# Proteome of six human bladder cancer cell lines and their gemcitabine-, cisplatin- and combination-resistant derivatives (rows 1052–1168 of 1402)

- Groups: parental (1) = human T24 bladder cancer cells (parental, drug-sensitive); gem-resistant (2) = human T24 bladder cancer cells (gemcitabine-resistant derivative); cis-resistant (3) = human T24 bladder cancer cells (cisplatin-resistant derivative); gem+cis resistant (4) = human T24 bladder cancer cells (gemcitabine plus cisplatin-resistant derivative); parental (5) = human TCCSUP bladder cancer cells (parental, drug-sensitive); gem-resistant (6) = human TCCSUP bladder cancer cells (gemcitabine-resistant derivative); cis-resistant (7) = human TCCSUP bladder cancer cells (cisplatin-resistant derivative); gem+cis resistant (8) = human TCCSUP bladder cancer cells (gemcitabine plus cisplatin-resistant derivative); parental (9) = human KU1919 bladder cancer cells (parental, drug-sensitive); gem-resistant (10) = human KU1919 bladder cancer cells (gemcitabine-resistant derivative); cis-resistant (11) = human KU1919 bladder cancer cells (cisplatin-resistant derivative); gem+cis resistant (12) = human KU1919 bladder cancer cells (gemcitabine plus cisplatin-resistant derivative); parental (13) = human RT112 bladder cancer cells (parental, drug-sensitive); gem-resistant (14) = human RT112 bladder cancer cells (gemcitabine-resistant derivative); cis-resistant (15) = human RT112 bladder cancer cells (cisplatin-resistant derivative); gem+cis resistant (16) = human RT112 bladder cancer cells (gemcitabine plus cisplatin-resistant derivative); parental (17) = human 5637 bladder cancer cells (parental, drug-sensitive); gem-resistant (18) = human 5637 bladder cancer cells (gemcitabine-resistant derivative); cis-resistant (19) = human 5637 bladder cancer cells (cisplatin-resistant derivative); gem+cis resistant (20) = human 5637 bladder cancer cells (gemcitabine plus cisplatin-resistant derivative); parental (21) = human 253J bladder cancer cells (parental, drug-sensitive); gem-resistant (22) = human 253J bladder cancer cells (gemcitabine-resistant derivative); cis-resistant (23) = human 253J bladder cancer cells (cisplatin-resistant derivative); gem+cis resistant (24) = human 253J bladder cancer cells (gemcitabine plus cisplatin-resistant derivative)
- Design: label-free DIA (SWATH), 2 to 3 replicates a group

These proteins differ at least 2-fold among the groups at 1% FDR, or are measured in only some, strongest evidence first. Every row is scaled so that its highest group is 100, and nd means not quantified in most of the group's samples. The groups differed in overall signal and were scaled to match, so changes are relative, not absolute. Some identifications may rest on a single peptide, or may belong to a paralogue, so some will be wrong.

gene,parental (1),gem-resistant (2),cis-resistant (3),gem+cis resistant (4),parental (5),gem-resistant (6),cis-resistant (7),gem+cis resistant (8),parental (9),gem-resistant (10),cis-resistant (11),gem+cis resistant (12),parental (13),gem-resistant (14),cis-resistant (15),gem+cis resistant (16),parental (17),gem-resistant (18),cis-resistant (19),gem+cis resistant (20),parental (21),gem-resistant (22),cis-resistant (23),gem+cis resistant (24)
BPNT1,43,41,29,44,39,28,37,48,49,72,78,45,89,100,93,95,55,55,44,21,57,37,54,70
M6PR,34,43,33,37,73,62,75,100,41,25,24,34,40,49,40,31,22,14,16,26,56,30,19,17
PCMT1,99,100,61,86,38,77,47,32,32,35,40,27,41,45,70,64,23,27,37,58,62,nd,70,57
SAE1,90,62,95,96,86,100,59,70,53,75,49,64,58,52,75,61,21,27,34,29,23,67,59,39
ILKAP,40,43,65,64,36,28,32,35,56,58,66,65,51,31,37,47,53,100,100,95,40,31,66,58
RBM10,34,32,69,70,44,48,75,100,34,41,34,60,20,31,31,36,52,98,52,64,28,35,65,75
CFB,25,19,21,23,nd,nd,nd,nd,22,48,24,34,79,nd,100,nd,69,nd,nd,nd,nd,nd,nd,nd
GMPS,27,29,34,29,100,57,57,62,34,35,52,33,48,48,53,46,67,47,59,39,35,43,38,31
EIF4G1,71,99,100,56,62,44,37,39,83,58,82,71,70,88,85,65,54,27,53,34,94,93,88,81
EIF2S1,84,95,80,56,35,26,40,36,86,93,93,54,87,83,100,81,25,13,57,41,25,46,39,30
DECR1,55,70,35,94,21,34,44,47,nd,56,43,75,23,13,28,33,29,27,41,24,71,36,100,72
SSBP1,12,14,22,26,22,26,35,46,50,40,31,42,18,19,46,47,38,37,44,67,100,67,64,74
JUNB,nd,nd,nd,nd,33,nd,23,24,56,72,54,39,14,nd,nd,nd,67,100,71,35,nd,nd,nd,nd
PABPC4,56,72,80,60,60,41,55,64,45,27,41,31,50,70,46,73,81,89,100,89,69,54,64,65
SSNA1,37,nd,94,nd,22,85,64,58,43,72,100,62,33,43,38,45,66,42,32,40,18,38,75,59
LACTB,nd,nd,nd,nd,26,nd,nd,15,nd,nd,nd,nd,32,nd,16,nd,nd,100,nd,nd,nd,nd,nd,nd
RANBP1,62,52,81,53,57,48,64,66,50,67,51,43,65,79,71,65,100,40,79,43,30,33,40,42
RBM12,62,41,41,35,64,48,43,41,37,36,38,34,48,41,47,41,91,100,76,60,53,58,66,53
PGD,35,35,33,38,66,100,51,42,66,91,87,87,48,40,33,40,77,49,59,64,59,29,65,20
C11orf54,nd,31,nd,55,21,57,23,13,26,21,38,20,25,21,16,26,100,85,61,41,nd,72,44,54
DYNC1LI2,91,56,58,57,22,29,31,24,33,36,33,24,34,39,44,32,71,40,54,79,77,73,100,59
PYGL,66,36,51,28,34,71,57,97,62,87,58,100,52,39,35,44,37,59,68,77,54,45,38,48
UBE2I,30,52,65,70,88,83,86,79,43,38,47,45,37,29,44,42,100,79,66,71,93,90,96,78
UBTF,54,55,31,42,67,63,43,35,100,90,59,70,49,43,47,49,60,28,51,60,60,50,55,51
CPA3,nd,37,42,50,32,29,51,35,27,30,23,33,72,62,100,70,84,54,nd,nd,23,19,16,12
CORO7,32,31,25,62,20,44,21,35,19,47,38,39,75,33,33,27,nd,100,nd,nd,30,37,36,56
AP2B1,64,52,100,88,18,35,42,33,37,50,56,58,38,74,65,80,37,38,42,33,68,57,43,66
PAPSS1,64,35,71,40,37,32,23,28,86,98,85,100,57,47,44,28,32,30,28,35,46,65,29,35
PABPN1,52,49,33,47,61,72,75,100,52,57,48,47,22,29,33,28,54,53,33,42,28,41,42,36
PSMD2,55,66,63,41,100,62,55,48,84,65,91,60,70,82,79,70,32,47,52,53,56,53,43,46
EZR,26,38,31,70,33,59,50,48,31,21,50,42,63,43,100,82,49,29,56,46,24,34,26,32
EMG1,47,50,87,60,51,28,43,46,100,43,54,57,49,75,68,51,17,23,43,38,32,38,36,37
SEC23A,100,84,61,75,65,94,88,48,46,43,55,51,35,28,29,21,15,41,32,35,37,37,37,46
YWHAB,100,74,79,81,29,60,40,31,100,70,67,64,72,70,53,45,29,24,39,16,22,35,29,nd
SETD7,nd,nd,nd,nd,100,62,47,81,nd,nd,nd,nd,41,nd,31,22,nd,76,39,28,nd,nd,nd,nd
TIMP1,nd,34,20,26,28,29,30,49,47,38,38,26,39,52,23,21,nd,15,nd,26,100,52,94,78
RAP1GDS1,86,69,63,80,76,88,88,92,80,92,69,100,73,nd,38,nd,44,18,50,nd,61,37,nd,nd
WDR55,100,32,81,86,22,37,nd,34,24,nd,44,31,54,49,43,38,19,15,nd,21,30,25,37,37
NUP43,100,51,22,73,50,75,40,59,38,30,59,22,63,46,46,64,66,60,53,48,37,39,29,30
POLR2B,65,82,68,87,70,38,66,80,68,90,100,87,59,58,69,64,38,15,62,58,53,28,29,51
LZIC,49,38,62,nd,77,72,36,43,51,nd,60,38,52,71,35,32,75,100,83,84,nd,29,nd,34
LDHA,36,43,26,41,24,35,22,20,32,33,40,48,30,32,25,36,26,41,37,100,20,48,39,21
ITSN1,nd,nd,nd,nd,nd,nd,25,25,35,80,58,36,27,nd,nd,nd,nd,nd,nd,nd,77,84,100,94
APOL2,51,nd,nd,37,40,52,35,25,nd,nd,16,17,21,40,nd,nd,nd,nd,47,nd,nd,nd,100,nd
SPTBN1,53,45,36,53,35,60,55,43,50,100,49,70,70,42,51,55,63,45,55,42,59,59,45,67
POFUT1,56,81,93,64,72,86,32,26,98,39,63,73,100,35,nd,nd,35,72,100,54,54,73,50,59
NIPSNAP3A,nd,51,nd,57,21,23,21,nd,nd,nd,nd,nd,nd,nd,nd,nd,nd,nd,nd,nd,100,nd,nd,nd
HNRNPH2,38,34,31,49,51,43,49,21,79,100,37,69,49,50,66,53,40,39,33,57,73,100,90,83
GSTK1,36,34,43,61,49,52,52,56,34,53,33,42,29,63,45,37,22,25,100,73,75,59,58,77
ADPRS,47,48,43,27,100,73,49,44,32,31,61,52,67,70,38,54,32,90,59,66,31,22,nd,29
PCM1,42,nd,19,32,28,51,42,76,30,nd,nd,34,15,nd,24,nd,60,71,51,100,30,nd,nd,nd
GLYR1,61,59,nd,51,44,nd,nd,47,31,25,30,13,25,28,nd,nd,nd,85,62,97,61,100,77,86
AUH,nd,nd,nd,nd,59,37,17,17,nd,nd,31,nd,nd,nd,nd,nd,79,70,60,100,nd,nd,28,28
PSMB8,nd,24,32,nd,61,82,79,97,22,18,39,nd,57,45,43,37,43,78,100,59,34,26,49,28
ALDH7A1,46,23,34,30,nd,nd,nd,nd,100,71,34,34,nd,nd,nd,nd,35,31,17,20,43,58,52,57
DDX27,85,81,85,100,65,34,37,36,54,44,44,46,75,52,65,52,41,59,52,66,42,28,41,59
FUBP1,48,46,66,29,23,26,25,23,47,50,33,45,70,78,77,88,80,35,61,40,50,99,100,53
TAF10,36,18,26,22,27,100,20,22,15,16,15,15,16,26,21,18,22,17,25,41,13,25,17,23
NELFA,25,35,42,65,51,25,48,38,44,67,100,65,68,82,50,47,50,42,54,47,34,19,36,31
ADIRF,73,24,17,17,nd,nd,nd,nd,nd,nd,nd,nd,100,nd,nd,nd,15,nd,89,22,nd,nd,nd,nd
NAXE,31,44,62,28,67,100,68,91,26,25,15,38,44,60,39,30,94,73,85,53,41,43,14,43
LYPLA1,26,20,40,31,16,32,27,31,33,44,70,48,100,79,55,60,77,44,47,69,65,67,56,46
MLPH,nd,nd,nd,nd,26,23,33,15,nd,nd,nd,nd,nd,nd,nd,36,nd,nd,nd,nd,nd,100,nd,nd
NAT10,51,44,43,51,34,30,19,36,55,47,45,29,50,33,57,39,45,72,50,100,80,84,38,48
TBL3,48,74,46,71,82,35,35,44,94,73,100,85,56,24,34,38,41,40,53,64,43,35,42,53
ENAH,25,25,20,19,23,33,25,24,57,91,42,50,63,100,29,35,57,26,22,25,27,30,25,30
PSMB5,87,88,100,81,68,49,50,34,68,58,67,67,69,94,86,76,48,40,64,67,47,45,25,48
TRNT1,25,36,22,76,44,39,32,56,nd,85,38,100,35,35,46,54,14,37,29,43,37,32,32,45
ARHGDIA,60,59,68,90,79,77,97,62,36,41,58,32,56,91,98,100,92,47,81,90,47,49,30,35
RUVBL1,58,65,86,67,56,30,60,81,100,59,90,58,69,64,77,67,85,85,65,72,52,60,34,60
APRT,33,32,40,47,43,31,62,39,61,51,64,38,78,100,54,37,51,26,29,53,35,48,31,36
VARS1,50,52,68,100,56,54,48,57,50,46,76,57,89,81,61,49,57,31,43,65,56,34,85,47
PRTFDC1,nd,nd,nd,nd,25,22,44,39,29,22,17,18,nd,nd,nd,nd,100,96,62,97,30,40,nd,39
ABCE1,29,40,60,39,82,64,62,76,72,70,96,79,42,24,41,50,69,68,76,100,56,26,58,36
POLA2,28,32,42,27,27,23,23,36,42,34,34,30,53,65,56,54,50,100,90,75,33,59,31,57
NAGK,36,27,24,38,31,69,43,20,30,59,69,66,28,21,39,23,65,100,59,64,56,32,25,28
HNRNPAB,66,50,79,66,37,45,61,59,29,39,34,36,53,60,58,44,98,89,83,100,66,74,66,58
ACP1,63,51,52,56,47,67,47,40,55,63,60,57,65,74,78,86,84,61,100,54,79,90,95,94
LAS1L,100,95,84,94,66,47,27,45,89,82,64,40,33,29,39,35,28,71,44,92,40,25,25,31
CPSF3,nd,51,69,91,56,52,73,89,96,100,85,81,28,63,86,88,85,41,52,27,27,38,42,41
ARCN1,78,94,100,90,87,74,90,84,41,41,54,42,74,78,56,51,87,89,83,57,67,94,58,72
SEC23IP,22,35,30,43,89,58,88,94,55,76,77,68,65,59,79,37,47,31,37,94,64,70,64,100
MPHOSPH10,100,52,55,57,53,18,nd,26,76,55,nd,nd,51,32,66,41,23,23,13,39,52,56,54,53
GRWD1,82,69,91,96,100,59,54,75,71,60,66,52,54,35,41,38,63,67,96,94,32,35,49,47
TMED7,71,92,31,51,52,92,48,34,30,73,34,53,55,43,23,nd,nd,100,49,33,48,50,27,22
CDC37,97,66,68,57,41,30,48,66,85,80,100,100,46,61,56,50,42,51,72,37,75,76,71,87
TM9SF4,56,94,33,73,82,61,59,32,82,55,86,100,34,nd,17,nd,24,24,48,54,67,55,49,34
XPNPEP1,nd,38,31,22,64,44,93,40,26,34,69,52,28,28,34,50,26,33,30,56,100,78,60,87
CLTC,84,79,80,75,55,89,75,63,47,64,61,90,30,35,43,49,72,100,82,67,81,87,69,92
AMDHD2,nd,nd,25,23,38,34,21,16,nd,63,100,nd,nd,nd,nd,nd,nd,nd,nd,nd,51,56,25,60
RPA2,71,62,84,64,53,39,75,84,78,94,97,89,60,100,41,51,40,41,82,49,28,17,40,21
PAWR,44,45,42,23,43,50,24,28,67,100,31,49,48,41,21,35,33,42,38,nd,51,76,55,81
CCT7,45,38,41,41,59,42,63,74,57,54,60,71,76,70,77,81,100,69,92,91,65,78,86,75
DLG1,25,90,60,41,52,54,57,46,18,34,33,29,43,33,50,41,46,40,37,33,76,100,66,52
MCMBP,53,61,90,81,72,59,100,57,55,54,48,62,58,92,90,nd,47,16,31,36,28,45,39,nd
ACLY,53,50,45,66,30,38,35,63,47,39,54,69,44,26,46,36,69,100,73,71,50,51,40,65
VPS29,46,34,43,44,53,24,56,51,44,44,50,56,100,90,99,92,32,28,26,21,31,53,55,74
MACROH2A1,63,75,72,76,28,44,30,42,70,68,58,64,86,100,58,76,62,62,51,55,58,42,55,54
TRAPPC6B,nd,27,30,27,20,nd,18,24,79,40,100,61,29,nd,29,nd,nd,31,36,46,nd,nd,nd,nd
MAPK13,nd,nd,nd,nd,nd,nd,nd,nd,27,45,95,100,49,46,59,30,nd,55,nd,51,nd,nd,nd,nd
PPP2R5E,17,37,23,30,54,100,59,45,72,60,93,82,nd,nd,nd,nd,nd,31,nd,nd,nd,nd,nd,nd
ACTR1B,25,nd,36,21,nd,nd,nd,nd,39,58,72,53,16,18,26,nd,100,78,nd,nd,nd,nd,nd,nd
CHMP2B,41,40,33,21,22,36,76,62,77,42,65,64,70,85,100,75,68,40,49,nd,nd,nd,nd,nd
UBE2N,38,46,24,21,57,48,50,47,100,87,86,74,67,89,65,75,60,83,48,57,51,49,29,73
OGT,36,29,60,50,79,100,92,76,53,86,41,62,53,48,33,41,33,43,30,68,49,54,25,49
NUP93,58,63,52,75,68,53,46,58,75,100,95,73,84,48,82,62,41,38,45,40,27,27,34,26
MICALL1,nd,nd,nd,nd,22,57,38,23,26,54,36,27,38,100,44,44,42,42,36,39,39,41,41,27
RPS2,51,100,68,75,37,51,64,65,57,50,45,39,40,62,58,49,49,16,38,37,31,29,34,33
STAU1,63,100,83,93,57,50,52,44,75,48,57,51,62,40,36,29,57,78,73,48,39,32,36,39
ATG3,50,64,53,45,36,95,100,90,59,49,83,40,52,49,61,70,57,44,80,65,34,46,33,39
LPXN,nd,nd,nd,nd,nd,nd,nd,nd,nd,88,100,50,nd,nd,nd,nd,nd,nd,nd,nd,28,74,18,21
MCM5,60,69,100,80,42,40,82,58,81,74,82,96,39,71,72,72,43,39,37,35,64,72,65,75
RPL6,100,65,77,60,37,45,49,56,62,67,45,47,73,73,56,61,45,17,49,29,36,53,53,32
OGFR,45,34,50,55,45,64,53,36,62,32,41,39,100,54,75,67,21,34,45,34,21,26,44,33
NECAP2,62,59,37,53,91,96,100,76,57,49,84,85,63,57,47,53,65,96,73,59,38,39,32,44
TUBB,21,21,22,33,20,38,43,36,27,27,26,49,22,28,22,37,75,100,41,44,16,16,24,18
IPO7,100,89,60,91,56,31,40,43,41,47,50,22,34,27,25,34,28,16,21,62,28,40,25,32